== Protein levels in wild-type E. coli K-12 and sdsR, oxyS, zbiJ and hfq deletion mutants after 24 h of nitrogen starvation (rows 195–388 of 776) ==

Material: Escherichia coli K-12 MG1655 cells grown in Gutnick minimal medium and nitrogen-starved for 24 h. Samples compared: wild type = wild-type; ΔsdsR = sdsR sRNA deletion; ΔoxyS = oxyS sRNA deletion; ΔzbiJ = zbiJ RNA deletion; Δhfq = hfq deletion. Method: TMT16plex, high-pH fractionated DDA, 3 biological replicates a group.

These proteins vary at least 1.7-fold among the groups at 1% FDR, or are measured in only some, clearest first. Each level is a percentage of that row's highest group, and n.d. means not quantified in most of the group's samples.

• emrA; wild type = 36, ΔsdsR = 31, ΔoxyS = 35, ΔzbiJ = 38, Δhfq = 100
• ugpC; wild type = 93, ΔsdsR = 100, ΔoxyS = 95, ΔzbiJ = 90, Δhfq = 34
• rraB; wild type = 67, ΔsdsR = 100, ΔoxyS = 71, ΔzbiJ = 56, Δhfq = 22
• yjfP; wild type = 100, ΔsdsR = 66, ΔoxyS = 99, ΔzbiJ = 95, Δhfq = 36
• mepK; wild type = 32, ΔsdsR = 100, ΔoxyS = 31, ΔzbiJ = 34, Δhfq = 60
• focA; wild type = 74, ΔsdsR = 100, ΔoxyS = 70, ΔzbiJ = 70, Δhfq = 32
• argA; wild type = 65, ΔsdsR = 30, ΔoxyS = 66, ΔzbiJ = 68, Δhfq = 100
• yecJ; wild type = 48, ΔsdsR = 23, ΔoxyS = 45, ΔzbiJ = 53, Δhfq = 100
• nrdA; wild type = 71, ΔsdsR = 31, ΔoxyS = 69, ΔzbiJ = 73, Δhfq = 100
• gph; wild type = 49, ΔsdsR = 30, ΔoxyS = 51, ΔzbiJ = 57, Δhfq = 100
• hmp; wild type = 42, ΔsdsR = 32, ΔoxyS = 41, ΔzbiJ = 47, Δhfq = 100
• uxuB; wild type = 49, ΔsdsR = 36, ΔoxyS = 48, ΔzbiJ = 50, Δhfq = 100
• thiI; wild type = 55, ΔsdsR = 32, ΔoxyS = 53, ΔzbiJ = 60, Δhfq = 100
• lplA; wild type = 45, ΔsdsR = 35, ΔoxyS = 45, ΔzbiJ = 49, Δhfq = 100
• aceA; wild type = 43, ΔsdsR = 29, ΔoxyS = 42, ΔzbiJ = 42, Δhfq = 100
• yfcH; wild type = 83, ΔsdsR = 100, ΔoxyS = 85, ΔzbiJ = 82, Δhfq = 37
• glcB; wild type = 64, ΔsdsR = 33, ΔoxyS = 66, ΔzbiJ = 70, Δhfq = 100
• hsdS; wild type = 33, ΔsdsR = 34, ΔoxyS = 35, ΔzbiJ = 36, Δhfq = 100
• hsdM; wild type = 38, ΔsdsR = 39, ΔoxyS = 38, ΔzbiJ = 39, Δhfq = 100
• ldcC; wild type = 95, ΔsdsR = 83, ΔoxyS = 100, ΔzbiJ = 96, Δhfq = 38
• nrdE; wild type = 29, ΔsdsR = 100, ΔoxyS = 31, ΔzbiJ = 27, Δhfq = 21
• nfsA; wild type = 52, ΔsdsR = 35, ΔoxyS = 53, ΔzbiJ = 52, Δhfq = 100
• eutB; wild type = 66, ΔsdsR = 36, ΔoxyS = 66, ΔzbiJ = 68, Δhfq = 100
• dgcJ; wild type = 97, ΔsdsR = 100, ΔoxyS = 94, ΔzbiJ = 97, Δhfq = 32
• ybiO; wild type = 58, ΔsdsR = 100, ΔoxyS = 60, ΔzbiJ = 57, Δhfq = 35
• hisG; wild type = 55, ΔsdsR = 32, ΔoxyS = 54, ΔzbiJ = 57, Δhfq = 100
• ybiV; wild type = 95, ΔsdsR = 77, ΔoxyS = 100, ΔzbiJ = 98, Δhfq = 38
• mscS; wild type = 92, ΔsdsR = 92, ΔoxyS = 96, ΔzbiJ = 100, Δhfq = 35
• hflC; wild type = 92, ΔsdsR = 100, ΔoxyS = 95, ΔzbiJ = 93, Δhfq = 38
• yciF; wild type = 94, ΔsdsR = 100, ΔoxyS = 90, ΔzbiJ = 83, Δhfq = 25
• nanA; wild type = 36, ΔsdsR = 37, ΔoxyS = 37, ΔzbiJ = 41, Δhfq = 100
• tam; wild type = 91, ΔsdsR = 59, ΔoxyS = 85, ΔzbiJ = 100, Δhfq = 23
• thrB; wild type = 85, ΔsdsR = 37, ΔoxyS = 83, ΔzbiJ = 82, Δhfq = 100
• yjgR; wild type = 98, ΔsdsR = 75, ΔoxyS = 100, ΔzbiJ = 97, Δhfq = 29
• epd; wild type = 53, ΔsdsR = 33, ΔoxyS = 56, ΔzbiJ = 59, Δhfq = 100
• metC; wild type = 43, ΔsdsR = 34, ΔoxyS = 45, ΔzbiJ = 44, Δhfq = 100
• thrP; wild type = 34, ΔsdsR = 33, ΔoxyS = 34, ΔzbiJ = 36, Δhfq = 100
• hflK; wild type = 100, ΔsdsR = 100, ΔoxyS = 95, ΔzbiJ = 94, Δhfq = 39
• ymdB; wild type = 96, ΔsdsR = 94, ΔoxyS = 100, ΔzbiJ = 94, Δhfq = 38
• rdgB; wild type = 53, ΔsdsR = 32, ΔoxyS = 51, ΔzbiJ = 52, Δhfq = 100
• yodD; wild type = 100, ΔsdsR = 84, ΔoxyS = 96, ΔzbiJ = 84, Δhfq = 26
• argD; wild type = 49, ΔsdsR = 33, ΔoxyS = 52, ΔzbiJ = 53, Δhfq = 100
• cstA; wild type = 40, ΔsdsR = 33, ΔoxyS = 45, ΔzbiJ = 42, Δhfq = 100
• solA; wild type = 53, ΔsdsR = 30, ΔoxyS = 51, ΔzbiJ = 54, Δhfq = 100
• trkA; wild type = 93, ΔsdsR = 100, ΔoxyS = 90, ΔzbiJ = 94, Δhfq = 38
• glf; wild type = 54, ΔsdsR = 36, ΔoxyS = 57, ΔzbiJ = 56, Δhfq = 100
• dapA; wild type = 55, ΔsdsR = 36, ΔoxyS = 59, ΔzbiJ = 61, Δhfq = 100
• evgA; wild type = 89, ΔsdsR = 36, ΔoxyS = 88, ΔzbiJ = 90, Δhfq = 100
• pdxI; wild type = 97, ΔsdsR = 74, ΔoxyS = 96, ΔzbiJ = 100, Δhfq = 32
• pdxY; wild type = 32, ΔsdsR = 31, ΔoxyS = 32, ΔzbiJ = 36, Δhfq = 100
• yiiS; wild type = 94, ΔsdsR = 81, ΔoxyS = 100, ΔzbiJ = 89, Δhfq = 37
• tsr; wild type = 11, ΔsdsR = 13, ΔoxyS = 12, ΔzbiJ = 13, Δhfq = 100
• gss; wild type = 82, ΔsdsR = 100, ΔoxyS = 83, ΔzbiJ = 81, Δhfq = 39
• gpt; wild type = 72, ΔsdsR = 35, ΔoxyS = 74, ΔzbiJ = 72, Δhfq = 100
• pdeB; wild type = 92, ΔsdsR = 100, ΔoxyS = 87, ΔzbiJ = 86, Δhfq = 36
• zapE; wild type = 49, ΔsdsR = 29, ΔoxyS = 50, ΔzbiJ = 50, Δhfq = 100
• yjiN; wild type = 68, ΔsdsR = 100, ΔoxyS = 67, ΔzbiJ = 69, Δhfq = 31
• glpQ; wild type = 37, ΔsdsR = 36, ΔoxyS = 36, ΔzbiJ = 39, Δhfq = 100
• serC; wild type = 60, ΔsdsR = 38, ΔoxyS = 60, ΔzbiJ = 62, Δhfq = 100
• asnA; wild type = 100, ΔsdsR = 25, ΔoxyS = 89, ΔzbiJ = 94, Δhfq = 55
• oppC; wild type = 26, ΔsdsR = 27, ΔoxyS = 23, ΔzbiJ = 25, Δhfq = 100
• gpmB; wild type = 57, ΔsdsR = 39, ΔoxyS = 56, ΔzbiJ = 58, Δhfq = 100
• sodC; wild type = 99, ΔsdsR = 100, ΔoxyS = 85, ΔzbiJ = 94, Δhfq = 24
• hemW; wild type = 48, ΔsdsR = 37, ΔoxyS = 51, ΔzbiJ = 54, Δhfq = 100
• basR; wild type = 87, ΔsdsR = 73, ΔoxyS = 100, ΔzbiJ = 91, Δhfq = 32
• nfsB; wild type = 43, ΔsdsR = 28, ΔoxyS = 45, ΔzbiJ = 47, Δhfq = 100
• azoR; wild type = 70, ΔsdsR = 32, ΔoxyS = 68, ΔzbiJ = 77, Δhfq = 100
• yidR; wild type = 56, ΔsdsR = 32, ΔoxyS = 55, ΔzbiJ = 57, Δhfq = 100
• yfgD; wild type = 35, ΔsdsR = 34, ΔoxyS = 33, ΔzbiJ = 36, Δhfq = 100
• hscA; wild type = 50, ΔsdsR = 39, ΔoxyS = 48, ΔzbiJ = 53, Δhfq = 100
• metG; wild type = 81, ΔsdsR = 40, ΔoxyS = 80, ΔzbiJ = 84, Δhfq = 100
• folX; wild type = 56, ΔsdsR = 40, ΔoxyS = 56, ΔzbiJ = 57, Δhfq = 100
• eutC; wild type = 70, ΔsdsR = 35, ΔoxyS = 67, ΔzbiJ = 72, Δhfq = 100
• malQ; wild type = 96, ΔsdsR = 95, ΔoxyS = 100, ΔzbiJ = 99, Δhfq = 41
• glaR; wild type = 76, ΔsdsR = 100, ΔoxyS = 77, ΔzbiJ = 73, Δhfq = 34
• mglB; wild type = 31, ΔsdsR = 28, ΔoxyS = 32, ΔzbiJ = 34, Δhfq = 100
• pal; wild type = 34, ΔsdsR = 37, ΔoxyS = 34, ΔzbiJ = 37, Δhfq = 100
• sucD; wild type = 72, ΔsdsR = 40, ΔoxyS = 70, ΔzbiJ = 72, Δhfq = 100
• malM; wild type = 55, ΔsdsR = 30, ΔoxyS = 56, ΔzbiJ = 56, Δhfq = 100
• ygiC; wild type = 68, ΔsdsR = 38, ΔoxyS = 68, ΔzbiJ = 66, Δhfq = 100
• fhuF; wild type = 80, ΔsdsR = 100, ΔoxyS = 81, ΔzbiJ = 80, Δhfq = 34
• ynfM; wild type = 34, ΔsdsR = 81, ΔoxyS = 34, ΔzbiJ = 38, Δhfq = 100
• yciO; wild type = 84, ΔsdsR = 100, ΔoxyS = 85, ΔzbiJ = 88, Δhfq = 40
• raiA; wild type = 44, ΔsdsR = 25, ΔoxyS = 41, ΔzbiJ = 49, Δhfq = 100
• appA; wild type = 79, ΔsdsR = 100, ΔoxyS = 78, ΔzbiJ = 74, Δhfq = 38
• mcbR; wild type = 95, ΔsdsR = 77, ΔoxyS = 100, ΔzbiJ = 92, Δhfq = 36
• fumA; wild type = 44, ΔsdsR = 38, ΔoxyS = 44, ΔzbiJ = 47, Δhfq = 100
• cfa; wild type = 79, ΔsdsR = 100, ΔoxyS = 76, ΔzbiJ = 78, Δhfq = 35
• hisC; wild type = 70, ΔsdsR = 39, ΔoxyS = 66, ΔzbiJ = 69, Δhfq = 100
• mglA; wild type = 47, ΔsdsR = 39, ΔoxyS = 51, ΔzbiJ = 54, Δhfq = 100
• yniA; wild type = 100, ΔsdsR = 60, ΔoxyS = 98, ΔzbiJ = 97, Δhfq = 36
• fkpA; wild type = 42, ΔsdsR = 46, ΔoxyS = 41, ΔzbiJ = 41, Δhfq = 100
• marC; wild type = 88, ΔsdsR = 100, ΔoxyS = 89, ΔzbiJ = 88, Δhfq = 39
• dosP; wild type = 94, ΔsdsR = 100, ΔoxyS = 92, ΔzbiJ = 89, Δhfq = 42
• tdh; wild type = 100, ΔsdsR = 83, ΔoxyS = 99, ΔzbiJ = 98, Δhfq = 41
• asnB; wild type = 58, ΔsdsR = 27, ΔoxyS = 54, ΔzbiJ = 59, Δhfq = 100
• nrdB; wild type = 65, ΔsdsR = 39, ΔoxyS = 65, ΔzbiJ = 68, Δhfq = 100
• modF; wild type = 61, ΔsdsR = 38, ΔoxyS = 63, ΔzbiJ = 64, Δhfq = 100
• ybaY; wild type = 87, ΔsdsR = 100, ΔoxyS = 89, ΔzbiJ = 85, Δhfq = 37
• gpr; wild type = 98, ΔsdsR = 77, ΔoxyS = 100, ΔzbiJ = 94, Δhfq = 40
• araF; wild type = 36, ΔsdsR = 39, ΔoxyS = 39, ΔzbiJ = 39, Δhfq = 100
• avtA; wild type = 59, ΔsdsR = 35, ΔoxyS = 58, ΔzbiJ = 63, Δhfq = 100
• pspC; wild type = 45, ΔsdsR = 50, ΔoxyS = 41, ΔzbiJ = 40, Δhfq = 100
• hslR; wild type = 96, ΔsdsR = 66, ΔoxyS = 100, ΔzbiJ = 95, Δhfq = 33
• yedK; wild type = 97, ΔsdsR = 100, ΔoxyS = 97, ΔzbiJ = 91, Δhfq = 44
• secD; wild type = 43, ΔsdsR = 49, ΔoxyS = 45, ΔzbiJ = 45, Δhfq = 100
• cspE; wild type = 74, ΔsdsR = 100, ΔoxyS = 73, ΔzbiJ = 75, Δhfq = 32
• yfhM; wild type = 69, ΔsdsR = 100, ΔoxyS = 69, ΔzbiJ = 67, Δhfq = 41
• xylR; wild type = 44, ΔsdsR = 37, ΔoxyS = 45, ΔzbiJ = 47, Δhfq = 100
• cysM; wild type = 48, ΔsdsR = 42, ΔoxyS = 48, ΔzbiJ = 51, Δhfq = 100
• yjhU; wild type = 77, ΔsdsR = 100, ΔoxyS = 78, ΔzbiJ = 77, Δhfq = 43
• grxC; wild type = 85, ΔsdsR = 100, ΔoxyS = 76, ΔzbiJ = 75, Δhfq = 39
• carA; wild type = 75, ΔsdsR = 42, ΔoxyS = 75, ΔzbiJ = 78, Δhfq = 100
• thiM; wild type = 61, ΔsdsR = 34, ΔoxyS = 59, ΔzbiJ = 65, Δhfq = 100
• prlC; wild type = 75, ΔsdsR = 100, ΔoxyS = 75, ΔzbiJ = 73, Δhfq = 40
• yfdI; wild type = 42, ΔsdsR = 34, ΔoxyS = 44, ΔzbiJ = 44, Δhfq = 100
• purH; wild type = 70, ΔsdsR = 42, ΔoxyS = 68, ΔzbiJ = 71, Δhfq = 100
• hisA; wild type = 60, ΔsdsR = 41, ΔoxyS = 60, ΔzbiJ = 62, Δhfq = 100
• plsB; wild type = 42, ΔsdsR = 54, ΔoxyS = 44, ΔzbiJ = 46, Δhfq = 100
• thrA; wild type = 77, ΔsdsR = 43, ΔoxyS = 81, ΔzbiJ = 81, Δhfq = 100
• narY; wild type = 100, ΔsdsR = 88, ΔoxyS = 94, ΔzbiJ = 96, Δhfq = 26
• yobD; wild type = 97, ΔsdsR = 87, ΔoxyS = 100, ΔzbiJ = 88, Δhfq = 41
• metAS; wild type = 37, ΔsdsR = 33, ΔoxyS = 35, ΔzbiJ = 41, Δhfq = 100
• yciG; wild type = 96, ΔsdsR = 86, ΔoxyS = 100, ΔzbiJ = 97, Δhfq = 26
• astC; wild type = 60, ΔsdsR = 42, ΔoxyS = 61, ΔzbiJ = 65, Δhfq = 100
• metK; wild type = 28, ΔsdsR = 19, ΔoxyS = 28, ΔzbiJ = 31, Δhfq = 100
• carB; wild type = 74, ΔsdsR = 41, ΔoxyS = 75, ΔzbiJ = 76, Δhfq = 100
• metI; wild type = 46, ΔsdsR = 54, ΔoxyS = 46, ΔzbiJ = 43, Δhfq = 100
• ucpA; wild type = 63, ΔsdsR = 39, ΔoxyS = 71, ΔzbiJ = 75, Δhfq = 100
• exbB; wild type = 34, ΔsdsR = 100, ΔoxyS = 34, ΔzbiJ = 37, Δhfq = 39
• fabA; wild type = 48, ΔsdsR = 31, ΔoxyS = 47, ΔzbiJ = 48, Δhfq = 100
• cheY; wild type = 39, ΔsdsR = 42, ΔoxyS = 44, ΔzbiJ = 47, Δhfq = 100
• ydfI; wild type = 45, ΔsdsR = 42, ΔoxyS = 47, ΔzbiJ = 49, Δhfq = 100
• pxpA; wild type = 82, ΔsdsR = 100, ΔoxyS = 81, ΔzbiJ = 79, Δhfq = 36
• slt; wild type = 67, ΔsdsR = 100, ΔoxyS = 66, ΔzbiJ = 66, Δhfq = 43
• yidA; wild type = 69, ΔsdsR = 43, ΔoxyS = 69, ΔzbiJ = 69, Δhfq = 100
• bisC; wild type = 99, ΔsdsR = 100, ΔoxyS = 96, ΔzbiJ = 96, Δhfq = 45
• grcA; wild type = 37, ΔsdsR = 42, ΔoxyS = 37, ΔzbiJ = 37, Δhfq = 100
• msyB; wild type = 83, ΔsdsR = 80, ΔoxyS = 100, ΔzbiJ = 89, Δhfq = 23
• tolC; wild type = 59, ΔsdsR = 100, ΔoxyS = 59, ΔzbiJ = 57, Δhfq = 44
• nagB; wild type = 79, ΔsdsR = 100, ΔoxyS = 77, ΔzbiJ = 80, Δhfq = 32
• mraZ; wild type = 79, ΔsdsR = 100, ΔoxyS = 82, ΔzbiJ = 77, Δhfq = 41
• metH; wild type = 57, ΔsdsR = 41, ΔoxyS = 61, ΔzbiJ = 61, Δhfq = 100
• guaA; wild type = 67, ΔsdsR = 40, ΔoxyS = 66, ΔzbiJ = 71, Δhfq = 100
• hdhA; wild type = 89, ΔsdsR = 66, ΔoxyS = 100, ΔzbiJ = 99, Δhfq = 38
• yeeY; wild type = 95, ΔsdsR = 65, ΔoxyS = 100, ΔzbiJ = 92, Δhfq = 40
• rng; wild type = 50, ΔsdsR = 42, ΔoxyS = 49, ΔzbiJ = 56, Δhfq = 100
• apt; wild type = 71, ΔsdsR = 37, ΔoxyS = 68, ΔzbiJ = 69, Δhfq = 100
• alaA; wild type = 56, ΔsdsR = 39, ΔoxyS = 58, ΔzbiJ = 62, Δhfq = 100
• malP; wild type = 95, ΔsdsR = 100, ΔoxyS = 95, ΔzbiJ = 96, Δhfq = 41
• argC; wild type = 28, ΔsdsR = 11, ΔoxyS = 28, ΔzbiJ = 29, Δhfq = 100
• ugpB; wild type = 89, ΔsdsR = 100, ΔoxyS = 87, ΔzbiJ = 82, Δhfq = 42
• degP; wild type = 42, ΔsdsR = 45, ΔoxyS = 42, ΔzbiJ = 44, Δhfq = 100
• clsB; wild type = 92, ΔsdsR = 100, ΔoxyS = 90, ΔzbiJ = 89, Δhfq = 45
• idi; wild type = 100, ΔsdsR = 79, ΔoxyS = 100, ΔzbiJ = 97, Δhfq = 37
• narZ; wild type = 100, ΔsdsR = 87, ΔoxyS = 93, ΔzbiJ = 91, Δhfq = 29
• hchA; wild type = 100, ΔsdsR = 78, ΔoxyS = 99, ΔzbiJ = 100, Δhfq = 44
• ybaT; wild type = 97, ΔsdsR = 100, ΔoxyS = 81, ΔzbiJ = 82, Δhfq = 42
• chrR; wild type = 87, ΔsdsR = 100, ΔoxyS = 89, ΔzbiJ = 90, Δhfq = 44
• msrC; wild type = 59, ΔsdsR = 46, ΔoxyS = 56, ΔzbiJ = 58, Δhfq = 100
• nikA; wild type = 28, ΔsdsR = 36, ΔoxyS = 32, ΔzbiJ = 32, Δhfq = 100
• cdh; wild type = 44, ΔsdsR = 45, ΔoxyS = 50, ΔzbiJ = 45, Δhfq = 100
• mppA; wild type = 79, ΔsdsR = 100, ΔoxyS = 81, ΔzbiJ = 79, Δhfq = 46
• yigB; wild type = 59, ΔsdsR = 44, ΔoxyS = 61, ΔzbiJ = 66, Δhfq = 100
• qmcA; wild type = 86, ΔsdsR = 100, ΔoxyS = 95, ΔzbiJ = 88, Δhfq = 45
• nanM; wild type = 100, ΔsdsR = 98, ΔoxyS = 100, ΔzbiJ = 98, Δhfq = 46
• ruvB; wild type = 78, ΔsdsR = 100, ΔoxyS = 84, ΔzbiJ = 84, Δhfq = 42
• yafD; wild type = 79, ΔsdsR = 100, ΔoxyS = 77, ΔzbiJ = 84, Δhfq = 39
• dapD; wild type = 60, ΔsdsR = 44, ΔoxyS = 66, ΔzbiJ = 65, Δhfq = 100
• gatY; wild type = 45, ΔsdsR = 31, ΔoxyS = 60, ΔzbiJ = 55, Δhfq = 100
• cbpA; wild type = 80, ΔsdsR = 100, ΔoxyS = 78, ΔzbiJ = 78, Δhfq = 40
• asd; wild type = 46, ΔsdsR = 29, ΔoxyS = 48, ΔzbiJ = 47, Δhfq = 100
• cnu; wild type = 45, ΔsdsR = 40, ΔoxyS = 33, ΔzbiJ = 30, Δhfq = 100
• narG; wild type = 100, ΔsdsR = 90, ΔoxyS = 97, ΔzbiJ = 92, Δhfq = 30
• dusA; wild type = 79, ΔsdsR = 45, ΔoxyS = 75, ΔzbiJ = 79, Δhfq = 100
• ravA; wild type = 100, ΔsdsR = 96, ΔoxyS = 98, ΔzbiJ = 97, Δhfq = 45
• mrr; wild type = 55, ΔsdsR = 29, ΔoxyS = 58, ΔzbiJ = 58, Δhfq = 100
• ybiU; wild type = 100, ΔsdsR = 65, ΔoxyS = 97, ΔzbiJ = 98, Δhfq = 42
• mcrB; wild type = 51, ΔsdsR = 45, ΔoxyS = 51, ΔzbiJ = 54, Δhfq = 100
• uvrA; wild type = 95, ΔsdsR = 100, ΔoxyS = 92, ΔzbiJ = 91, Δhfq = 48
• osmE; wild type = 91, ΔsdsR = 100, ΔoxyS = 88, ΔzbiJ = 83, Δhfq = 42
• rseB; wild type = 43, ΔsdsR = 56, ΔoxyS = 45, ΔzbiJ = 48, Δhfq = 100
• rfbA; wild type = 63, ΔsdsR = 46, ΔoxyS = 63, ΔzbiJ = 66, Δhfq = 100
• yggL; wild type = 93, ΔsdsR = 100, ΔoxyS = 97, ΔzbiJ = 93, Δhfq = 46
• fumB; wild type = 45, ΔsdsR = 44, ΔoxyS = 44, ΔzbiJ = 48, Δhfq = 100
• proB; wild type = 61, ΔsdsR = 44, ΔoxyS = 55, ΔzbiJ = 59, Δhfq = 100
• metQ; wild type = 49, ΔsdsR = 56, ΔoxyS = 47, ΔzbiJ = 47, Δhfq = 100
• btuB; wild type = 48, ΔsdsR = 51, ΔoxyS = 51, ΔzbiJ = 51, Δhfq = 100
• mdtA; wild type = 93, ΔsdsR = 100, ΔoxyS = 88, ΔzbiJ = 88, Δhfq = 47
• gcvP; wild type = 74, ΔsdsR = 46, ΔoxyS = 72, ΔzbiJ = 75, Δhfq = 100
• csiE; wild type = 83, ΔsdsR = 100, ΔoxyS = 82, ΔzbiJ = 81, Δhfq = 46
• narH; wild type = 100, ΔsdsR = 91, ΔoxyS = 94, ΔzbiJ = 92, Δhfq = 33
• yqiB; wild type = 83, ΔsdsR = 100, ΔoxyS = 82, ΔzbiJ = 77, Δhfq = 39
• mutL; wild type = 77, ΔsdsR = 47, ΔoxyS = 76, ΔzbiJ = 76, Δhfq = 100